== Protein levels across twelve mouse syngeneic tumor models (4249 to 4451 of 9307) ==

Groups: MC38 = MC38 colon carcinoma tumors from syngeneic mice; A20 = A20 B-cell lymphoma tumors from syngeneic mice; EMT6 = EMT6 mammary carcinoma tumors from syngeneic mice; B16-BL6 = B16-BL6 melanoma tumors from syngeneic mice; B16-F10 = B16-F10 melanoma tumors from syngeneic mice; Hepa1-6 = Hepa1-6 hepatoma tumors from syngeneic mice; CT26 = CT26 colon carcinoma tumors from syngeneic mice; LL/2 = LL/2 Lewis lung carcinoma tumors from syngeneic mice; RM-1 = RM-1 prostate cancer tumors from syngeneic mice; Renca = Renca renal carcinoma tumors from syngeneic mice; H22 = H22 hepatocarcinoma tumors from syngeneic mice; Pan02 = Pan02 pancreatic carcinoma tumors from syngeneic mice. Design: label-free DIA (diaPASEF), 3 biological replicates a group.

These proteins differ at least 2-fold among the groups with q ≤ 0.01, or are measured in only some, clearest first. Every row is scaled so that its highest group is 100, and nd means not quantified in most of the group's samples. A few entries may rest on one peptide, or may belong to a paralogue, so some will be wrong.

gene,accession,description,MC38,A20,EMT6,B16-BL6,B16-F10,Hepa1-6,CT26,LL/2,RM-1,Renca,H22,Pan02
Pkn1,P70268,Serine/threonine-protein kinase N1,83,85,88,33,43,80,68,73,51,66,94,100
Clcn5,Q9WVD4,H(+)/Cl(-) exchange transporter 5,72,25,41,100,85,73,44,67,40,88,43,47
Gm2a,Q60648,Ganglioside GM2 activator,53,64,47,80,65,70,23,73,44,100,51,62
Tm6sf1,P58749,Transmembrane 6 superfamily member 1,97,39,97,16,35,36,49,80,32,84,41,100
Inpp5b,Q8K337,"Type II inositol 1,4,5-trisphosphate 5-phosphatase",54,49,41,51,53,100,34,43,30,37,50,46
Traf4,Q61382,TNF receptor-associated factor 4,27,28,47,63,98,100,23,20,44,49,27,47
Fdx1,P46656,"Adrenodoxin, mitochondrial",43,29,79,55,72,80,75,51,75,90,100,57
Avl9,Q80U56,Late secretory pathway protein AVL9 homolog,39,41,33,100,53,76,26,42,36,64,54,33
Ywhaq,P68254,14-3-3 protein theta,100,37,73,32,31,60,49,70,60,78,64,80
Plekhn1,Q8C886,Probable pleckstrin homology domain-containing family N member 1,23,nd,100,nd,9,60,74,46,43,13,27,26
Mkrn2,Q9ERV1,E3 ubiquitin-protein ligase makorin-2,56,30,36,100,74,55,49,28,52,42,60,56
Csgalnact2,Q8C1F4,Chondroitin sulfate N-acetylgalactosaminyltransferase 2,30,24,55,47,39,29,100,31,57,31,58,43
Xrn2,Q9DBR1,5'-3' exoribonuclease 2,47,72,51,32,45,100,67,57,90,57,71,40
Znf800,Q0VEE6,Zinc finger protein 800,44,100,54,88,97,76,80,79,63,59,90,27
Ripk2,P58801,Receptor-interacting serine/threonine-protein kinase 2,62,54,100,46,25,82,60,61,67,60,75,74
Pikfyve,Q9Z1T6,1-phosphatidylinositol 3-phosphate 5-kinase,55,36,46,81,100,51,39,55,33,69,40,52
Atp6v0d2,Q80SY3,V-type proton ATPase subunit d 2,19,75,100,11,12,60,22,30,20,10,86,26
Samd4b,Q80XS6,Protein Smaug homolog 2,71,28,79,43,62,87,73,54,79,43,100,91
Nop56,Q9D6Z1,Nucleolar protein 56,59,100,41,36,48,54,72,65,78,29,32,38
Parvg,Q9ERD8,Gamma-parvin,30,100,38,nd,nd,26,16,25,16,28,55,43
Rapsn,P12672,43 kDa receptor-associated protein of the synapse,nd,nd,nd,100,80,nd,nd,nd,nd,21,nd,5
Megf10,Q6DIB5,Multiple epidermal growth factor-like domains protein 10,11,nd,17,100,25,11,nd,22,7,nd,nd,33
Kpna2,P52293,Importin subunit alpha-1,100,70,29,53,68,38,35,58,46,39,88,27
Pbdc1,Q9D0B6,Protein PBDC1,30,61,44,100,64,37,39,57,35,41,68,37
Metap1d,Q9CPW9,"Methionine aminopeptidase 1D, mitochondrial",35,39,35,37,53,36,86,46,71,100,20,49
Spg11,Q3UHA3,Spatacsin,35,48,42,41,51,35,29,60,42,100,38,57
Apoc2,Q05020,Apolipoprotein C-II,13,23,41,39,24,27,27,8,24,8,100,31
Tbc1d17,Q8BYH7,TBC1 domain family member 17,68,100,56,60,46,48,68,32,51,70,78,63
Tbl1xr1,Q8BHJ5,F-box-like/WD repeat-containing protein TBL1XR1,27,67,68,33,29,70,53,64,74,52,66,100
Prrc2b,Q7TPM1,Protein PRRC2B,34,22,49,70,100,54,34,29,75,60,65,34
Dnase2,P56542,Deoxyribonuclease-2-alpha,100,50,33,44,37,32,25,83,53,46,45,61
Lypla2,Q9WTL7,Acyl-protein thioesterase 2,44,62,47,38,29,100,46,71,71,71,72,65
Macroh2a1,Q9QZQ8,Core histone macro-H2A.1,23,26,53,21,34,100,27,28,33,29,72,49
Bphl,Q8R164,Serine hydrolase BPHL,25,29,42,62,74,56,46,60,43,75,39,100
Rock1,P70335,Rho-associated protein kinase 1,77,95,90,61,36,96,100,58,74,61,33,88
Atxn2l,Q7TQH0,Ataxin-2-like protein,54,47,44,70,56,100,37,30,74,56,73,34
Flt1,P35969,Vascular endothelial growth factor receptor 1,42,19,56,52,39,100,36,25,44,26,74,47
Sec61a1,P61620,Protein transport protein Sec61 subunit alpha isoform 1,38,37,43,74,100,23,48,24,38,35,30,44
Cir1,Q9DA19,Corepressor interacting with RBPJ 1,13,24,24,32,56,27,40,20,100,35,40,22
Armc9,Q9D2I5,LisH domain-containing protein ARMC9,49,19,50,53,33,47,56,97,39,72,57,100
Pax3,P24610,Paired box protein Pax-3,nd,nd,18,36,100,nd,nd,12,13,nd,nd,nd
Ppat,Q8CIH9,Amidophosphoribosyltransferase,39,63,33,39,27,48,41,32,40,44,100,26
Pigb,Q9JJQ0,"GPI alpha-1,2-mannosyltransferase 3",48,70,41,64,100,32,39,67,31,59,25,35
Ptpn9,O35239,Tyrosine-protein phosphatase non-receptor type 9,56,33,82,54,72,55,86,64,62,33,42,100
Fkbp6,Q91XW8,Inactive peptidyl-prolyl cis-trans isomerase FKBP6,nd,6,nd,95,100,nd,nd,nd,nd,nd,nd,nd
Acap2,Q6ZQK5,"Arf-GAP with coiled-coil, ANK repeat and PH domain-containing protein 2",87,49,71,43,32,61,64,55,72,100,49,75
Septin7,O55131,Septin-7,70,35,100,49,36,79,75,78,84,65,69,97
Txnrd1,Q9JMH6,"Thioredoxin reductase 1, cytoplasmic",65,33,100,75,28,75,35,55,49,65,49,39
Stub1,Q9WUD1,E3 ubiquitin-protein ligase CHIP,77,36,72,47,83,34,100,59,77,50,38,56
Dhx34,Q9DBV3,Probable ATP-dependent RNA helicase DHX34,100,85,29,52,72,41,50,45,50,34,44,45
Mrps7,Q80X85,Small ribosomal subunit protein uS7m,75,100,30,71,97,62,65,67,72,81,40,42
Tbpl1,P62340,TATA box-binding protein-like 1,75,100,62,56,47,52,30,48,67,56,28,50
Safb,D3YXK2,Scaffold attachment factor B1,38,60,31,53,100,30,45,51,73,35,37,27
Csnk2b,P67871,Casein kinase II subunit beta,38,55,40,37,49,40,27,37,42,33,100,26
Sec61b,Q9CQS8,Protein transport protein Sec61 subunit beta,43,43,45,81,100,29,54,37,41,34,38,45
Pde12,Q3TIU4,"2',5'-phosphodiesterase 12",66,100,46,49,36,99,65,52,56,91,69,48
Nlrp10,Q8CCN1,"NACHT, LRR and PYD domains-containing protein 10",35,33,44,76,65,24,43,14,56,100,28,95
Gtf2f2,Q8R0A0,General transcription factor IIF subunit 2,42,64,47,28,24,60,52,47,71,37,100,47
Derl1,Q99J56,Derlin-1,47,54,42,72,100,29,41,35,38,41,24,53
Tmem267,Q8VDR5,Transmembrane protein 267,70,28,44,59,71,16,64,28,12,21,nd,100
Pbx3,O35317,Pre-B-cell leukemia transcription factor 3,77,41,32,100,86,44,39,46,64,21,97,74
Arl6ip4,Q9JM93,ADP-ribosylation factor-like protein 6-interacting protein 4,32,57,45,72,56,37,85,26,100,41,64,31
Rad54l,P70270,DNA repair and recombination protein RAD54-like,24,100,25,28,29,24,38,43,21,33,50,27
Actr1a,P61164,Alpha-centractin,48,36,100,44,34,62,59,43,32,52,69,70
Sbf2,E9PXF8,Myotubularin-related protein 13,100,45,47,44,54,64,67,65,53,26,40,40
Psmb1,O09061,Proteasome subunit beta type-1,45,52,53,33,26,63,43,41,46,46,100,52
Fam114a2,Q8VE88,Protein FAM114A2,33,48,54,100,62,99,47,48,81,59,85,47
Arhgap1,Q5FWK3,Rho GTPase-activating protein 1,72,31,63,51,53,99,86,76,82,100,38,61
Acaa1a,Q921H8,"3-ketoacyl-CoA thiolase A, peroxisomal",70,28,35,49,93,34,30,100,53,55,29,31
Cant1,Q8VCF1,Soluble calcium-activated nucleotidase 1,31,27,44,76,100,29,36,30,45,47,28,39
Lrrc8a,Q80WG5,Volume-regulated anion channel subunit LRRC8A,45,26,67,77,100,66,93,68,85,73,61,93
Susd2,Q9DBX3,Sushi domain-containing protein 2,19,100,59,20,36,72,33,39,20,46,84,61
Msln,Q61468,Mesothelin,53,35,100,14,17,12,39,6,10,20,18,27
Cpsf7,Q8BTV2,Cleavage and polyadenylation specificity factor subunit 7,56,100,57,26,64,85,57,74,91,57,52,54
Kdm5b,Q80Y84,Lysine-specific demethylase 5B,59,89,64,53,71,100,27,34,99,25,33,62
Glt8d1,Q6NSU3,Glycosyltransferase 8 domain-containing protein 1,84,48,61,58,100,37,49,26,40,29,31,83
Esm1,Q9QYY7,Endothelial cell-specific molecule 1,nd,nd,7,6,2,9,100,nd,nd,nd,nd,nd
Borcs6,Q9D6W8,BLOC-1-related complex subunit 6,59,21,45,95,100,48,66,35,46,44,40,54
Rell1,Q8K2J7,RELT-like protein 1,32,16,65,59,62,100,64,34,55,48,92,42
Wdr55,Q9CX97,WD repeat-containing protein 55,82,97,58,40,41,54,84,67,73,34,100,42
Eri1,Q7TMF2,3'-5' exoribonuclease 1,65,92,65,37,33,58,100,77,56,77,61,31
Mertk,Q60805,Tyrosine-protein kinase Mer,60,34,37,36,27,37,41,72,100,24,25,70
Clec16a,Q80U30,Protein CLEC16A,27,60,68,39,38,72,54,37,25,100,71,43
Cd84,Q18PI6,SLAM family member 5,86,100,84,27,26,39,62,76,28,38,70,80
Slc22a15,Q504N2,Solute carrier family 22 member 15,68,57,36,100,42,54,60,20,76,nd,11,34
Sephs2,P97364,"Selenide, water dikinase 2",43,50,35,31,21,100,43,36,36,54,51,50
Cbx2,P30658,Chromobox protein homolog 2,38,69,39,82,100,84,34,27,87,15,59,28
Scyl3,Q9DBQ7,Protein-associating with the carboxyl-terminal domain of ezrin,31,58,46,56,49,100,40,50,35,74,40,61
Rnf145,Q5SWK7,RING finger protein 145,35,45,67,58,60,30,33,72,100,41,24,57
Qtrt1,Q9JMA2,Queuine tRNA-ribosyltransferase catalytic subunit 1,100,40,41,28,25,87,67,73,72,51,74,56
Cbx4,O55187,E3 SUMO-protein ligase CBX4,20,60,38,87,100,49,29,34,66,57,27,39
Acadm,P45952,"Medium-chain specific acyl-CoA dehydrogenase, mitochondrial",55,29,38,33,38,66,100,79,58,58,63,65
Paqr7,Q80ZE4,Membrane progestin receptor alpha,17,12,43,62,85,nd,50,100,77,19,nd,30
Slc25a25,A2ASZ8,Mitochondrial adenyl nucleotide antiporter SLC25A25,56,100,35,31,62,33,52,60,51,44,71,23
Gtpbp6,Q3U6U5,Putative GTP-binding protein 6,73,37,34,32,27,28,100,19,46,39,35,51
Phf6,Q9D4J7,PHD finger protein 6,100,78,29,49,36,32,51,62,44,35,34,39
Bysl,O54825,Bystin,73,100,37,40,35,57,50,48,49,32,82,27
Rpa2,Q62193,Replication protein A 32 kDa subunit,31,81,37,56,50,54,70,48,51,59,100,24
Tmem115,Q9WUH1,Transmembrane protein 115,43,29,41,49,100,33,40,72,42,34,26,37
Samd1,D3YXK1,Sterile alpha motif domain-containing protein 1,47,50,40,28,39,30,100,62,45,40,55,21
Supt5h,O55201,Transcription elongation factor SPT5,41,100,36,41,42,57,57,57,61,51,70,41
Tor1b,Q9ER41,Torsin-1B,42,29,57,61,83,27,70,55,62,100,43,57
Qtrt2,B8ZXI1,Queuine tRNA-ribosyltransferase accessory subunit 2,98,53,55,36,30,95,73,81,74,57,100,55
Mrpl17,Q9D8P4,Large ribosomal subunit protein bL17m,80,77,26,81,100,48,53,64,56,58,41,38
Mrpl10,Q3TBW2,Large ribosomal subunit protein uL10m,55,80,26,74,100,61,50,68,63,55,70,35
Fto,Q8BGW1,Alpha-ketoglutarate-dependent dioxygenase FTO,100,69,47,41,31,55,43,60,62,26,83,58
Nsmce3,Q9CPR8,Non-structural maintenance of chromosomes element 3 homolog,66,100,39,29,32,72,96,72,47,43,66,48
Manbal,Q9D8X0,Protein MANBAL,100,18,50,55,52,44,64,34,61,41,38,63
Git1,Q68FF6,ARF GTPase-activating protein GIT1,51,32,45,44,62,100,31,62,56,33,45,74
Dnm2,P39054,Dynamin-2,66,35,80,45,39,100,80,80,71,86,67,97
P01746,P01746,Ig heavy chain V region 93G7,31,nd,nd,21,22,32,nd,47,11,nd,7,100
Ptcd3,Q14C51,Small ribosomal subunit protein mS39,71,71,29,80,100,62,63,70,59,71,50,33
Chst11,Q9JME2,Carbohydrate sulfotransferase 11,52,26,100,13,16,18,19,50,56,58,50,40
Gba2,Q69ZF3,Non-lysosomal glucosylceramidase,43,52,32,68,100,33,34,51,32,38,27,51
Nop58,Q6DFW4,Nucleolar protein 58,55,100,39,32,46,41,66,70,75,29,28,36
Rcc1l,Q9CYF5,RCC1-like G exchanging factor-like protein,58,84,41,92,100,72,99,65,45,46,62,32
Rimoc1,Q8BR90,RAB7A-interacting MON1-CCZ1 complex subunit 1,61,30,44,78,53,56,43,30,43,100,76,53
Pip4k2b,Q80XI4,Phosphatidylinositol 5-phosphate 4-kinase type-2 beta,42,70,67,30,43,70,45,71,100,70,49,88
Pdia4,P08003,Protein disulfide-isomerase A4,41,31,53,82,100,38,58,47,45,49,44,56
Tor2a,Q8R1J9,Torsin-2A,44,38,34,66,100,24,43,79,46,57,73,31
Hira,Q61666,Protein HIRA,45,85,44,62,100,50,40,69,63,47,25,50
Itgb1bp1,O35671,Integrin beta-1-binding protein 1,55,100,33,41,33,19,25,42,29,38,30,42
Gmfb,Q9CQI3,Glia maturation factor beta,48,54,54,44,23,64,52,41,58,100,47,60
Kctd5,Q8VC57,BTB/POZ domain-containing protein KCTD5,75,29,82,43,56,54,45,34,100,41,30,41
Dgkd,E9PUQ8,Diacylglycerol kinase delta,38,100,36,85,97,35,30,32,25,43,30,36
Ccdc51,Q3URS9,Mitochondrial potassium channel,51,65,26,70,100,55,68,87,43,45,33,34
Arl6,O88848,ADP-ribosylation factor-like protein 6,85,79,33,100,73,31,92,74,49,98,37,58
Mcur1,Q9CXD6,Mitochondrial calcium uniporter regulator 1,77,28,75,100,90,36,75,73,46,37,96,79
Oxnad1,Q8VE38,Oxidoreductase NAD-binding domain-containing protein 1,60,100,29,70,55,86,85,35,48,59,29,43
Rabepk,Q8VCH5,Rab9 effector protein with kelch motifs,47,39,65,27,25,59,59,34,53,58,100,40
Cbx6,Q9DBY5,Chromobox protein homolog 6,33,19,43,100,56,22,66,71,100,39,24,67
Dnaja3,Q99M87,"DnaJ homolog subfamily A member 3, mitochondrial",81,88,32,72,86,56,65,51,42,100,39,34
Adat3,Q6PAT0,Probable inactive tRNA-specific adenosine deaminase-like protein 3,48,61,60,27,20,100,47,39,55,45,60,48
Ddit4,Q9D3F7,DNA damage-inducible transcript 4 protein,32,18,17,24,24,50,nd,21,9,100,10,16
Tspo,P50637,Translocator protein,36,13,69,15,14,30,100,35,52,71,22,51
Ccnd2,P30280,G1/S-specific cyclin-D2,32,16,47,100,79,26,26,23,21,nd,nd,45
Wdr62,Q3U3T8,WD repeat-containing protein 62,100,65,40,47,83,28,63,64,29,45,81,25
Q3TQI7,Q3TQI7,Splicing factor C9orf78 homolog,29,67,41,43,41,34,41,26,46,55,100,28
Gprc5c,Q8K3J9,G-protein coupled receptor family C group 5 member C,nd,nd,9,nd,9,36,nd,nd,8,100,nd,nd
Blnk,Q9QUN3,B-cell linker protein,23,100,15,11,8,15,15,20,12,36,18,23
Tle5,P63002,TLE family member 5,53,32,40,25,27,61,39,76,51,68,29,100
Pwwp3a,Q6DID5,PWWP domain-containing DNA repair factor 3A,39,100,35,39,41,44,28,44,37,31,62,22
Pik3ip1,Q7TMJ8,Phosphoinositide-3-kinase-interacting protein 1,66,23,22,100,100,18,nd,12,16,28,nd,70
Son,Q9QX47,Protein SON,57,68,34,70,100,28,40,60,63,42,33,38
Tmbim6,Q9D2C7,Bax inhibitor 1,39,33,81,33,51,26,47,36,51,89,33,100
Xpot,Q9CRT8,Exportin-T,99,100,50,57,33,53,57,64,44,65,51,32
Pgrmc2,Q80UU9,Membrane-associated progesterone receptor component 2,43,48,47,77,100,25,41,72,41,33,49,38
Pum3,Q8BKS9,Pumilio homolog 3,75,100,51,50,67,51,67,82,64,24,35,31
Tmed3,Q78IS1,Transmembrane emp24 domain-containing protein 3,21,20,65,51,100,45,37,37,54,27,43,58
Hook3,Q8BUK6,Protein Hook homolog 3,65,34,100,45,35,85,82,63,48,64,42,77
Gabarapl2,P60521,Gamma-aminobutyric acid receptor-associated protein-like 2,67,100,64,47,47,36,35,26,28,72,41,34
Usp14,Q9JMA1,Ubiquitin carboxyl-terminal hydrolase 14,67,50,100,43,30,71,57,57,65,59,95,54
Pcnt,P48725,Pericentrin,73,58,74,78,100,50,57,84,83,58,31,67
Lias,Q99M04,"Lipoyl synthase, mitochondrial",27,56,51,50,63,37,100,50,50,77,83,42
Pex12,Q8VC48,Peroxisome assembly protein 12,50,30,32,71,100,55,35,67,55,92,31,31
Prim1,P20664,DNA primase small subunit,45,100,35,40,35,40,82,88,38,47,75,35
Cdkal1,Q91WE6,Threonylcarbamoyladenosine tRNA methylthiotransferase,61,49,62,28,46,53,100,86,74,42,64,61
Psme4,Q5SSW2,Proteasome activator complex subunit 4,61,39,48,48,40,80,28,68,51,41,100,53
Coq6,Q8R1S0,"Ubiquinone biosynthesis monooxygenase COQ6, mitochondrial",33,66,46,87,100,61,81,33,39,31,86,33
Hacd2,Q9D3B1,Very-long-chain (3R)-3-hydroxyacyl-CoA dehydratase 2,46,56,39,100,91,49,46,51,21,59,38,41
Mocs1,Q5RKZ7,Molybdenum cofactor biosynthesis protein 1,25,26,75,26,39,42,49,32,42,100,45,35
Tf,Q921I1,Serotransferrin,20,21,46,54,33,36,24,17,20,31,100,28
Nedd4,P46935,E3 ubiquitin-protein ligase NEDD4,50,57,64,54,71,37,34,85,100,43,36,59
Xylb,Q3TNA1,Xylulose kinase,56,67,40,51,34,24,10,70,32,100,44,38
Zbtb8os,Q505B7,Protein archease,75,100,54,40,22,62,57,62,40,76,42,65
Mrpl3,Q99N95,Large ribosomal subunit protein uL3m,79,80,31,82,100,50,60,72,66,59,40,38
Rbbp7,Q60973,Histone-binding protein RBBP7,65,68,46,38,35,48,64,70,67,64,100,41
Tmem161b,Q8C2L6,Transmembrane protein 161B,42,60,28,79,100,42,36,36,31,28,62,26
Ttl,P38585,Tubulin--tyrosine ligase,57,34,88,42,27,46,73,100,80,90,82,30
Ecd,Q9CS74,Protein ecdysoneless homolog,52,100,47,35,29,49,33,34,54,51,62,37
Vrk1,Q80X41,Serine/threonine-protein kinase VRK1,35,100,40,29,31,32,33,44,39,42,86,42
Rpl29,P47915,Large ribosomal subunit protein eL29,100,65,77,68,58,19,51,68,78,78,40,50
Cryzl2,Q3UNZ8,Quinone oxidoreductase-like protein 2,50,44,40,18,20,39,28,55,22,32,55,100
Pdcd10,Q8VE70,Programmed cell death protein 10,44,57,50,36,32,100,56,54,76,56,50,69
Serinc3,Q9QZI9,Serine incorporator 3,38,100,19,18,47,19,21,46,19,48,18,27
Lpar2,Q9JL06,Lysophosphatidic acid receptor 2,46,27,54,16,43,30,33,29,41,100,84,24
Rbm34,Q8C5L7,RNA-binding protein 34,53,100,61,25,35,34,55,54,41,41,47,31
Mboat1,Q8BH98,Membrane-bound glycerophospholipid O-acyltransferase 1,28,nd,18,49,56,100,65,32,21,31,49,20
Dstyk,Q6XUX1,Dual serine/threonine and tyrosine protein kinase,46,33,30,100,84,28,26,31,24,26,23,40
Stmn1,P54227,Stathmin,37,100,42,58,23,42,99,95,49,68,71,64
Parp10,Q8CIE4,Protein mono-ADP-ribosyltransferase PARP10,67,50,100,48,23,45,55,55,86,66,46,91
Pes1,Q9EQ61,Pescadillo homolog,69,100,42,63,76,45,54,94,85,30,54,31
Atf1,P81269,Cyclic AMP-dependent transcription factor ATF-1,34,82,17,55,46,21,53,52,100,48,61,16
Stat3,P42227,Signal transducer and activator of transcription 3,71,48,71,49,36,83,39,49,98,100,76,97
Hnrnpul2,Q00PI9,Heterogeneous nuclear ribonucleoprotein U-like protein 2,67,100,71,45,60,49,56,79,84,51,32,97
Supv3l1,Q80YD1,"ATP-dependent RNA helicase SUPV3L1, mitochondrial",56,100,42,57,59,66,48,59,43,72,54,31
Fignl1,Q8BPY9,Fidgetin-like protein 1,37,100,20,59,52,25,48,65,44,30,85,26
Slx9,P58468,Ribosome biogenesis protein SLX9 homolog,85,82,28,45,33,59,43,62,100,45,57,18
Synj2bp,Q9D6K5,Synaptojanin-2-binding protein,32,100,53,75,99,58,67,65,55,53,28,77
Mfap3,Q922T2,Microfibril-associated glycoprotein 3,27,41,34,54,81,33,26,59,47,28,100,27
Npm1,Q61937,Nucleophosmin,36,81,57,50,57,46,55,62,88,26,100,38
Sidt2,Q8CIF6,SID1 transmembrane family member 2,37,21,44,41,77,41,23,34,36,52,43,100
Rbm45,Q8BHN5,RNA-binding protein 45,52,100,23,41,59,34,39,32,49,26,24,29
Sytl4,Q9R0Q1,Synaptotagmin-like protein 4,nd,11,9,10,100,4,8,6,nd,3,3,5
Slc25a26,Q5U680,Mitochondrial S-adenosylmethionine carrier protein,22,32,23,86,100,29,26,16,19,22,26,21
Get1,Q8K0D7,Guided entry of tail-anchored proteins factor 1,64,31,32,83,100,23,48,71,32,45,39,48
Arid4a,F8VPQ2,AT-rich interactive domain-containing protein 4A,26,100,36,45,51,34,46,59,63,36,37,40
Ca1,P13634,Carbonic anhydrase 1,17,13,25,88,100,43,16,36,22,20,13,21
Dlgap5,Q8K4R9,Disks large-associated protein 5,51,58,33,45,25,21,45,41,53,34,100,21
Lacc1,Q8BZT9,Purine nucleoside phosphorylase LACC1,73,45,53,39,24,71,100,68,34,52,36,95
Gart,Q64737,Trifunctional purine biosynthetic protein adenosine-3,60,100,32,45,33,39,37,56,47,57,56,34
Dad1,P61804,Dolichyl-diphosphooligosaccharide--protein glycosyltransferase subunit DAD1,51,43,58,83,100,27,47,42,40,62,27,50
Carnmt1,Q80UY1,Carnosine N-methyltransferase,87,100,57,49,26,69,53,70,38,42,46,77